Proteome of human iPSC-derived macrophages at rest and after M1 (IFNγ plus LPS) or M2 (IL-4) polarisation

Macrophages were differentiated from a human induced pluripotent stem cell line through embryoid bodies and monocyte-like precursors, then matured with M-CSF. Resting (M0) cells were compared with cells polarised for 48 h either with IFNγ plus bacterial lipopolysaccharide, the classical pro-inflammatory (M1) stimulus, or with IL-4, the alternative anti-inflammatory (M2) stimulus. Whole-cell lysates were analysed by label-free mass spectrometry.

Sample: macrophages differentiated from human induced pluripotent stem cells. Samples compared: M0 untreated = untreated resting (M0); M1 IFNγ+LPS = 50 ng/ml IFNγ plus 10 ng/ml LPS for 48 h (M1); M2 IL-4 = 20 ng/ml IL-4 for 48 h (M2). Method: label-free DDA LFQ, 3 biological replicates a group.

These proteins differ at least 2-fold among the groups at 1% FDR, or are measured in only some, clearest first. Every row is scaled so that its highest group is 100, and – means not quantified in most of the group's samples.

Nuclear factor NF-kappa-B p100 subunit (NFKB2): M0 untreated = <1, M1 IFNγ+LPS = 100, M2 IL-4 = <1; NEDD8 ultimate buster 1 (NUB1): M0 untreated = 3, M1 IFNγ+LPS = 100, M2 IL-4 = 1; Antigen peptide transporter 2 (TAP2): M0 untreated = 1, M1 IFNγ+LPS = 100, M2 IL-4 = 2; Neutrophil cytosol factor 1 (NCF1/NCF1B/NCF1C): M0 untreated = 7, M1 IFNγ+LPS = 100, M2 IL-4 = 1; TNF receptor-associated factor 1 (TRAF1): M0 untreated = –, M1 IFNγ+LPS = 100, M2 IL-4 = 2; Tryptophan--tRNA ligase, cytoplasmic (WARS1): M0 untreated = 8, M1 IFNγ+LPS = 100, M2 IL-4 = 9; Antigen peptide transporter 1 (TAP1): M0 untreated = <1, M1 IFNγ+LPS = 100, M2 IL-4 = 1; HLA class II histocompatibility antigen, DRB1 beta chain (HLA-DRB1): M0 untreated = 4, M1 IFNγ+LPS = 100, M2 IL-4 = 5; Interferon-induced protein with tetratricopeptide repeats 3 (IFIT3): M0 untreated = 5, M1 IFNγ+LPS = 100, M2 IL-4 = –; Protein mono-ADP-ribosyltransferase PARP14 (PARP14): M0 untreated = 9, M1 IFNγ+LPS = 100, M2 IL-4 = 15; Tyrosine-protein kinase HCK (HCK): M0 untreated = 5, M1 IFNγ+LPS = 100, M2 IL-4 = 14; Signal transducer and activator of transcription 1-alpha/beta (STAT1): M0 untreated = 16, M1 IFNγ+LPS = 100, M2 IL-4 = 15; Tumor necrosis factor receptor superfamily member 5 (CD40): M0 untreated = –, M1 IFNγ+LPS = 100, M2 IL-4 = 4; Proteasome subunit beta type-9 (PSMB9): M0 untreated = 8, M1 IFNγ+LPS = 100, M2 IL-4 = –; Interferon-induced GTP-binding protein Mx1 (MX1): M0 untreated = 6, M1 IFNγ+LPS = 100, M2 IL-4 = 7; CD44 antigen (CD44): M0 untreated = 16, M1 IFNγ+LPS = 100, M2 IL-4 = 18; Dedicator of cytokinesis protein 4 (DOCK4): M0 untreated = –, M1 IFNγ+LPS = 100, M2 IL-4 = 5; Intercellular adhesion molecule 1 (ICAM1): M0 untreated = 14, M1 IFNγ+LPS = 100, M2 IL-4 = 17; SAM domain-containing protein SAMSN-1 (SAMSN1): M0 untreated = 11, M1 IFNγ+LPS = 100, M2 IL-4 = 21; TRAF-type zinc finger domain-containing protein 1 (TRAFD1): M0 untreated = –, M1 IFNγ+LPS = 100, M2 IL-4 = 10; Kynureninase (KYNU): M0 untreated = 15, M1 IFNγ+LPS = 100, M2 IL-4 = 13; Tartrate-resistant acid phosphatase type 5 (ACP5): M0 untreated = 54, M1 IFNγ+LPS = 5, M2 IL-4 = 100; HLA class I histocompatibility antigen, A alpha chain (HLA-A): M0 untreated = 13, M1 IFNγ+LPS = 100, M2 IL-4 = 13; Cdc42-interacting protein 4 (TRIP10): M0 untreated = 11, M1 IFNγ+LPS = 100, M2 IL-4 = 10; HLA class I histocompatibility antigen, B alpha chain (HLA-B): M0 untreated = 12, M1 IFNγ+LPS = 100, M2 IL-4 = 16.
Neuropilin-2 (NRP2): M0 untreated = 18, M1 IFNγ+LPS = 100, M2 IL-4 = 14; Ras-related protein Rab-7L1 (RAB29): M0 untreated = 16, M1 IFNγ+LPS = 100, M2 IL-4 = 17; Protein PML (PML): M0 untreated = 22, M1 IFNγ+LPS = 100, M2 IL-4 = 21; Nuclear factor NF-kappa-B p105 subunit (NFKB1): M0 untreated = 21, M1 IFNγ+LPS = 100, M2 IL-4 = 19; Retinal dehydrogenase 2 (ALDH1A2): M0 untreated = 25, M1 IFNγ+LPS = 19, M2 IL-4 = 100; Protein-glutamine gamma-glutamyltransferase 2 (TGM2): M0 untreated = 9, M1 IFNγ+LPS = 9, M2 IL-4 = 100; EH domain-containing protein 1 (EHD1): M0 untreated = 20, M1 IFNγ+LPS = 100, M2 IL-4 = 19; Tapasin (TAPBP): M0 untreated = –, M1 IFNγ+LPS = 100, M2 IL-4 = 16; Pericentriolar material 1 protein (PCM1): M0 untreated = 42, M1 IFNγ+LPS = 11, M2 IL-4 = 100; HLA class I histocompatibility antigen, C alpha chain (HLA-C): M0 untreated = 14, M1 IFNγ+LPS = 100, M2 IL-4 = 17; Thymidine phosphorylase (TYMP): M0 untreated = 19, M1 IFNγ+LPS = 100, M2 IL-4 = 14; Glycerol kinase (GK/GK3): M0 untreated = 19, M1 IFNγ+LPS = 100, M2 IL-4 = 23; Megakaryocyte-associated tyrosine-protein kinase (MATK): M0 untreated = 87, M1 IFNγ+LPS = 19, M2 IL-4 = 100; L-amino-acid oxidase (IL4I1): M0 untreated = 24, M1 IFNγ+LPS = 100, M2 IL-4 = 32; Signal transducer and activator of transcription 2 (STAT2): M0 untreated = 20, M1 IFNγ+LPS = 100, M2 IL-4 = 16; Tumor necrosis factor alpha-induced protein 8 (TNFAIP8): M0 untreated = 22, M1 IFNγ+LPS = 100, M2 IL-4 = 22; High affinity immunoglobulin gamma Fc receptor I (FCGR1A/FCGR1BP): M0 untreated = 16, M1 IFNγ+LPS = 100, M2 IL-4 = 7; Cytosolic phospholipase A2 (PLA2G4A): M0 untreated = 11, M1 IFNγ+LPS = 100, M2 IL-4 = 39; Normal mucosa of esophagus-specific gene 1 protein (NMES1): M0 untreated = –, M1 IFNγ+LPS = 100, M2 IL-4 = 10; Long-chain-fatty-acid--CoA ligase 1 (ACSL1): M0 untreated = 21, M1 IFNγ+LPS = 100, M2 IL-4 = 20; Apolipoprotein L2 (APOL2): M0 untreated = 21, M1 IFNγ+LPS = 100, M2 IL-4 = 29; Amine oxidase [flavin-containing] A (MAOA): M0 untreated = 15, M1 IFNγ+LPS = 18, M2 IL-4 = 100; Beta-2-microglobulin (B2M): M0 untreated = 24, M1 IFNγ+LPS = 100, M2 IL-4 = 26; Fibronectin (FN1): M0 untreated = 13, M1 IFNγ+LPS = 26, M2 IL-4 = 100; Superoxide dismutase [Mn], mitochondrial (SOD2): M0 untreated = 30, M1 IFNγ+LPS = 100, M2 IL-4 = 24.
Pleckstrin (PLEK): M0 untreated = 18, M1 IFNγ+LPS = 100, M2 IL-4 = 27; Alpha-mannosidase 2 (MAN2A1): M0 untreated = 19, M1 IFNγ+LPS = 27, M2 IL-4 = 100; Proteasome activator complex subunit 2 (PSME2): M0 untreated = 29, M1 IFNγ+LPS = 100, M2 IL-4 = 35; Nicotinamide phosphoribosyltransferase (NAMPT): M0 untreated = 16, M1 IFNγ+LPS = 100, M2 IL-4 = 18; Proto-oncogene c-Rel (REL): M0 untreated = 14, M1 IFNγ+LPS = 100, M2 IL-4 = 10; Cellular retinoic acid-binding protein 2 (CRABP2): M0 untreated = 35, M1 IFNγ+LPS = 12, M2 IL-4 = 100; C5a anaphylatoxin chemotactic receptor 1 (C5AR1): M0 untreated = 100, M1 IFNγ+LPS = 32, M2 IL-4 = 30; Disabled homolog 2 (DAB2): M0 untreated = 75, M1 IFNγ+LPS = 25, M2 IL-4 = 100; Inorganic pyrophosphatase (PPA1): M0 untreated = 20, M1 IFNγ+LPS = 100, M2 IL-4 = 25; E3 ubiquitin-protein ligase RNF213 (RNF213): M0 untreated = 38, M1 IFNγ+LPS = 100, M2 IL-4 = 33; Syntaxin-11 (STX11): M0 untreated = 25, M1 IFNγ+LPS = 100, M2 IL-4 = 24; Proline-serine-threonine phosphatase-interacting protein 2 (PSTPIP2): M0 untreated = –, M1 IFNγ+LPS = 100, M2 IL-4 = 15; Tenascin (TNC): M0 untreated = 21, M1 IFNγ+LPS = 100, M2 IL-4 = 56; Cytosol aminopeptidase (LAP3): M0 untreated = 29, M1 IFNγ+LPS = 100, M2 IL-4 = 34; Fatty acid-binding protein, adipocyte (FABP4): M0 untreated = 25, M1 IFNγ+LPS = 12, M2 IL-4 = 100; Prolow-density lipoprotein receptor-related protein 1 (LRP1): M0 untreated = 100, M1 IFNγ+LPS = 32, M2 IL-4 = 70; Tyrosine-protein kinase Lyn (LYN): M0 untreated = 32, M1 IFNγ+LPS = 100, M2 IL-4 = 28; Adenosine deaminase (ADA): M0 untreated = 21, M1 IFNγ+LPS = 100, M2 IL-4 = 20; Proteasome subunit beta type-10 (PSMB10): M0 untreated = 33, M1 IFNγ+LPS = 100, M2 IL-4 = 34; Ubiquitin-like protein ISG15 (ISG15): M0 untreated = 28, M1 IFNγ+LPS = 100, M2 IL-4 = 28; 5'-nucleotidase domain-containing protein 1 (NT5DC1): M0 untreated = 30, M1 IFNγ+LPS = 100, M2 IL-4 = 31; ATP-dependent 6-phosphofructokinase, platelet type (PFKP): M0 untreated = 30, M1 IFNγ+LPS = 46, M2 IL-4 = 100; Ras association domain-containing protein 5 (RASSF5): M0 untreated = 36, M1 IFNγ+LPS = 100, M2 IL-4 = 28; NAD kinase (NADK): M0 untreated = 34, M1 IFNγ+LPS = 100, M2 IL-4 = 26; Wolframin (WFS1): M0 untreated = 37, M1 IFNγ+LPS = 25, M2 IL-4 = 100.
Bifunctional methylenetetrahydrofolate dehydrogenase/cyclohydrolase, mitochondrial (MTHFD2): M0 untreated = 33, M1 IFNγ+LPS = 100, M2 IL-4 = 37; Scavenger receptor class B member 1 (SCARB1): M0 untreated = 63, M1 IFNγ+LPS = 35, M2 IL-4 = 100; 2'-5'-oligoadenylate synthase 2 (OAS2): M0 untreated = 29, M1 IFNγ+LPS = 100, M2 IL-4 = 31; Neuropilin-1 (NRP1): M0 untreated = 84, M1 IFNγ+LPS = 31, M2 IL-4 = 100; Collagen alpha-1(III) chain (COL3A1): M0 untreated = 82, M1 IFNγ+LPS = 25, M2 IL-4 = 100; Iron-responsive element-binding protein 2 (IREB2): M0 untreated = 25, M1 IFNγ+LPS = 100, M2 IL-4 = 39; Integrin alpha-M (ITGAM): M0 untreated = 58, M1 IFNγ+LPS = 28, M2 IL-4 = 100; Lysosomal acid lipase/cholesteryl ester hydrolase (LIPA): M0 untreated = 81, M1 IFNγ+LPS = 36, M2 IL-4 = 100; NLR family CARD domain-containing protein 3 (NLRC3): M0 untreated = 27, M1 IFNγ+LPS = 100, M2 IL-4 = 25; Serine incorporator 1 (SERINC1): M0 untreated = 100, M1 IFNγ+LPS = 28, M2 IL-4 = 93; Phosphoinositide 3-kinase adapter protein 1 (PIK3AP1): M0 untreated = 35, M1 IFNγ+LPS = 100, M2 IL-4 = 20; Thioredoxin (TXN): M0 untreated = 24, M1 IFNγ+LPS = 100, M2 IL-4 = 27; Proto-oncogene tyrosine-protein kinase Src (SRC): M0 untreated = 34, M1 IFNγ+LPS = 100, M2 IL-4 = –; Neutral amino acid transporter A (SLC1A4): M0 untreated = 100, M1 IFNγ+LPS = 76, M2 IL-4 = 23; Serpin B9 (SERPINB9): M0 untreated = 31, M1 IFNγ+LPS = 100, M2 IL-4 = 45; Leukocyte elastase inhibitor (SERPINB1): M0 untreated = 41, M1 IFNγ+LPS = 100, M2 IL-4 = 46; Integrin beta-5 (ITGB5): M0 untreated = 100, M1 IFNγ+LPS = 34, M2 IL-4 = 67; CMRF35-like molecule 8 (CD300A): M0 untreated = 100, M1 IFNγ+LPS = 29, M2 IL-4 = 92; Proteasome subunit beta type-8 (PSMB8): M0 untreated = 44, M1 IFNγ+LPS = 100, M2 IL-4 = 42; Tyrosine-protein phosphatase non-receptor type 1 (PTPN1): M0 untreated = 34, M1 IFNγ+LPS = 100, M2 IL-4 = 33; Lipoprotein lipase (LPL): M0 untreated = 93, M1 IFNγ+LPS = 35, M2 IL-4 = 100; Schlafen family member 5 (SLFN5): M0 untreated = 28, M1 IFNγ+LPS = 100, M2 IL-4 = 29; Integrin beta-2 (ITGB2): M0 untreated = 100, M1 IFNγ+LPS = 37, M2 IL-4 = 94; Major vault protein (MVP): M0 untreated = 34, M1 IFNγ+LPS = 100, M2 IL-4 = 35; Sequestosome-1 (SQSTM1): M0 untreated = 33, M1 IFNγ+LPS = 100, M2 IL-4 = 28.
Osteopontin (SPP1): M0 untreated = 100, M1 IFNγ+LPS = –, M2 IL-4 = 34; Receptor-type tyrosine-protein phosphatase C (PTPRC): M0 untreated = 55, M1 IFNγ+LPS = 100, M2 IL-4 = 41; Chloride intracellular channel protein 4 (CLIC4): M0 untreated = 42, M1 IFNγ+LPS = 100, M2 IL-4 = 42; Amyloid beta A4 precursor protein-binding family B member 1-interacting protein (APBB1IP): M0 untreated = 58, M1 IFNγ+LPS = 26, M2 IL-4 = 100; Fascin (FSCN1): M0 untreated = 39, M1 IFNγ+LPS = 100, M2 IL-4 = 34; Protein mono-ADP-ribosyltransferase PARP4 (PARP4): M0 untreated = 35, M1 IFNγ+LPS = 100, M2 IL-4 = 44; E3 ubiquitin-protein ligase DTX3L (DTX3L): M0 untreated = 24, M1 IFNγ+LPS = 100, M2 IL-4 = –; Transmembrane 9 superfamily member 2 (TM9SF2): M0 untreated = 77, M1 IFNγ+LPS = 35, M2 IL-4 = 100; Protein Niban 1 (NIBAN1): M0 untreated = 41, M1 IFNγ+LPS = 100, M2 IL-4 = 42; Caspase-1 (CASP1): M0 untreated = 51, M1 IFNγ+LPS = 100, M2 IL-4 = 31; 5'-3' exonuclease PLD3 (PLD3): M0 untreated = 95, M1 IFNγ+LPS = 32, M2 IL-4 = 100; Mannosyl-oligosaccharide 1,2-alpha-mannosidase IA (MAN1A1): M0 untreated = 42, M1 IFNγ+LPS = 33, M2 IL-4 = 100; Raftlin (RFTN1): M0 untreated = 37, M1 IFNγ+LPS = 100, M2 IL-4 = 91; P2X purinoceptor 7 (P2RX7): M0 untreated = 39, M1 IFNγ+LPS = 100, M2 IL-4 = 32; Microtubule actin crosslinking factor 1 (MACF1): M0 untreated = 45, M1 IFNγ+LPS = 100, M2 IL-4 = 50; Phosphatidylinositol-binding clathrin assembly protein (PICALM): M0 untreated = 39, M1 IFNγ+LPS = 40, M2 IL-4 = 100; Platelet glycoprotein 4 (CD36): M0 untreated = 100, M1 IFNγ+LPS = 37, M2 IL-4 = 79; Ubiquitin-conjugating enzyme E2 J1 (UBE2J1): M0 untreated = 89, M1 IFNγ+LPS = 38, M2 IL-4 = 100; N-myc-interactor (NMI): M0 untreated = 49, M1 IFNγ+LPS = 100, M2 IL-4 = 43; Dehydrogenase/reductase SDR family member 11 (DHRS11): M0 untreated = 49, M1 IFNγ+LPS = 36, M2 IL-4 = 100; CD276 antigen (CD276): M0 untreated = 100, M1 IFNγ+LPS = 28, M2 IL-4 = 85; Palmitoyl-protein thioesterase 1 (PPT1): M0 untreated = 66, M1 IFNγ+LPS = 39, M2 IL-4 = 100; Epidermal growth factor receptor kinase substrate 8 (EPS8): M0 untreated = 100, M1 IFNγ+LPS = 38, M2 IL-4 = 93; Cathepsin D (CTSD): M0 untreated = 100, M1 IFNγ+LPS = 49, M2 IL-4 = 91; Signal transducer and activator of transcription 5A (STAT5A): M0 untreated = 35, M1 IFNγ+LPS = 100, M2 IL-4 = 34.
Macrophage scavenger receptor types I and II (MSR1): M0 untreated = 100, M1 IFNγ+LPS = 33, M2 IL-4 = 68; Protein mono-ADP-ribosyltransferase PARP9 (PARP9): M0 untreated = 34, M1 IFNγ+LPS = 100, M2 IL-4 = 41; CD109 antigen (CD109): M0 untreated = 100, M1 IFNγ+LPS = –, M2 IL-4 = 42; Rho guanine nucleotide exchange factor 2 (ARHGEF2): M0 untreated = 49, M1 IFNγ+LPS = 100, M2 IL-4 = 48; Glutamine synthetase (GLUL): M0 untreated = 36, M1 IFNγ+LPS = 100, M2 IL-4 = 34; Ras-related protein Ral-A (RALA): M0 untreated = 54, M1 IFNγ+LPS = 100, M2 IL-4 = 46; Interleukin-1 receptor antagonist protein (IL1RN): M0 untreated = 37, M1 IFNγ+LPS = 44, M2 IL-4 = 100; Interferon-induced 35 kDa protein (IFI35): M0 untreated = 45, M1 IFNγ+LPS = 100, M2 IL-4 = 43; Prostaglandin G/H synthase 1 (PTGS1): M0 untreated = 43, M1 IFNγ+LPS = 38, M2 IL-4 = 100; Lanosterol 14-alpha demethylase (CYP51A1): M0 untreated = 100, M1 IFNγ+LPS = 34, M2 IL-4 = 56; Ubiquitin-conjugating enzyme E2 Z (UBE2Z): M0 untreated = 40, M1 IFNγ+LPS = 100, M2 IL-4 = 46; DnaJ homolog subfamily A member 1 (DNAJA1): M0 untreated = 46, M1 IFNγ+LPS = 100, M2 IL-4 = 59; Ribose-phosphate pyrophosphokinase 1 (PRPS1): M0 untreated = 60, M1 IFNγ+LPS = 44, M2 IL-4 = 100; Trans-Golgi network integral membrane protein 2 (TGOLN2): M0 untreated = 100, M1 IFNγ+LPS = 38, M2 IL-4 = 85; Polypeptide N-acetylgalactosaminyltransferase 12 (GALNT12): M0 untreated = 52, M1 IFNγ+LPS = 35, M2 IL-4 = 100; Microtubule-associated protein RP/EB family member 2 (MAPRE2): M0 untreated = 47, M1 IFNγ+LPS = 100, M2 IL-4 = 37; Perilipin-3 (PLIN3): M0 untreated = 100, M1 IFNγ+LPS = 50, M2 IL-4 = 92; Platelet endothelial cell adhesion molecule (PECAM1): M0 untreated = 100, M1 IFNγ+LPS = 38, M2 IL-4 = 64; Tax1-binding protein 3 (TAX1BP3): M0 untreated = 71, M1 IFNγ+LPS = 38, M2 IL-4 = 100; Cullin-1 (CUL1): M0 untreated = 47, M1 IFNγ+LPS = 100, M2 IL-4 = 55; Apolipoprotein E (APOE): M0 untreated = 100, M1 IFNγ+LPS = 47, M2 IL-4 = 91; Nuclear autoantigen Sp-100 (SP100): M0 untreated = 46, M1 IFNγ+LPS = 100, M2 IL-4 = 41; Alpha-2-macroglobulin receptor-associated protein (LRPAP1): M0 untreated = 100, M1 IFNγ+LPS = 48, M2 IL-4 = 87; Ubiquitin-associated and SH3 domain-containing protein B (UBASH3B): M0 untreated = 100, M1 IFNγ+LPS = 45, M2 IL-4 = 66; Formin-binding protein 1 (FNBP1): M0 untreated = 41, M1 IFNγ+LPS = 100, M2 IL-4 = 44.
Proteasome activator complex subunit 1 (PSME1): M0 untreated = 40, M1 IFNγ+LPS = 100, M2 IL-4 = 51; Caspase-7 (CASP7): M0 untreated = 40, M1 IFNγ+LPS = 97, M2 IL-4 = 100; Disintegrin and metalloproteinase domain-containing protein 10 (ADAM10): M0 untreated = 100, M1 IFNγ+LPS = 44, M2 IL-4 = 92; Carbonic anhydrase 2 (CA2): M0 untreated = 58, M1 IFNγ+LPS = 49, M2 IL-4 = 100; Mothers against decapentaplegic homolog 2 (SMAD2): M0 untreated = 100, M1 IFNγ+LPS = 42, M2 IL-4 = 61; CD9 antigen (CD9): M0 untreated = 100, M1 IFNγ+LPS = 49, M2 IL-4 = 58; Long-chain-fatty-acid--CoA ligase 4 (ACSL4): M0 untreated = 54, M1 IFNγ+LPS = 100, M2 IL-4 = 39; HLA class I histocompatibility antigen, alpha chain E (HLA-E): M0 untreated = 46, M1 IFNγ+LPS = 100, M2 IL-4 = –; Dehydrogenase/reductase SDR family member 9 (DHRS9): M0 untreated = 74, M1 IFNγ+LPS = 48, M2 IL-4 = 100; E3 ubiquitin-protein ligase TRIM21 (TRIM21): M0 untreated = 59, M1 IFNγ+LPS = 100, M2 IL-4 = 50; Ubiquitin/ISG15-conjugating enzyme E2 L6 (UBE2L6): M0 untreated = 43, M1 IFNγ+LPS = 100, M2 IL-4 = –; Ras GTPase-activating protein-binding protein 2 (G3BP2): M0 untreated = 48, M1 IFNγ+LPS = 100, M2 IL-4 = 67; Sodium bicarbonate cotransporter 3 (SLC4A7): M0 untreated = –, M1 IFNγ+LPS = 49, M2 IL-4 = 100; Phosphatidylinositol 4,5-bisphosphate 3-kinase catalytic subunit gamma isoform (PIK3CG): M0 untreated = 50, M1 IFNγ+LPS = 48, M2 IL-4 = 100; Protein DOP1B (DOP1B): M0 untreated = 74, M1 IFNγ+LPS = 47, M2 IL-4 = 100; Interferon regulatory factor 5 (IRF5): M0 untreated = 48, M1 IFNγ+LPS = 100, M2 IL-4 = 56; GTPase IMAP family member 4 (GIMAP4): M0 untreated = 59, M1 IFNγ+LPS = 100, M2 IL-4 = 49; Myoferlin (MYOF): M0 untreated = 55, M1 IFNγ+LPS = 100, M2 IL-4 = 49; Carbonyl reductase [NADPH] 3 (CBR3): M0 untreated = 59, M1 IFNγ+LPS = 49, M2 IL-4 = 100; Prolyl 3-hydroxylase 1 (P3H1): M0 untreated = 95, M1 IFNγ+LPS = 49, M2 IL-4 = 100.

Proteins peaking in M1 cells are dominated by interferon-driven antigen processing and signalling (TAP1, TAP2, PSMB9, STAT1, MX1, IFIT3, HLA class I and HLA-DR) and by NF-κB pathway components and targets (NFKB1, NFKB2, TRAF1, CD40, ICAM1), together with the tryptophan-metabolising enzymes WARS1 and KYNU. IL-4-treated cells instead show highest levels of transglutaminase 2, fibronectin, retinal dehydrogenase 2 and tartrate-resistant acid phosphatase, consistent with alternative activation of human macrophages. All cells come from one iPSC line derived from a single donor, so the replicates are repeats within a single genetic background rather than independent individuals.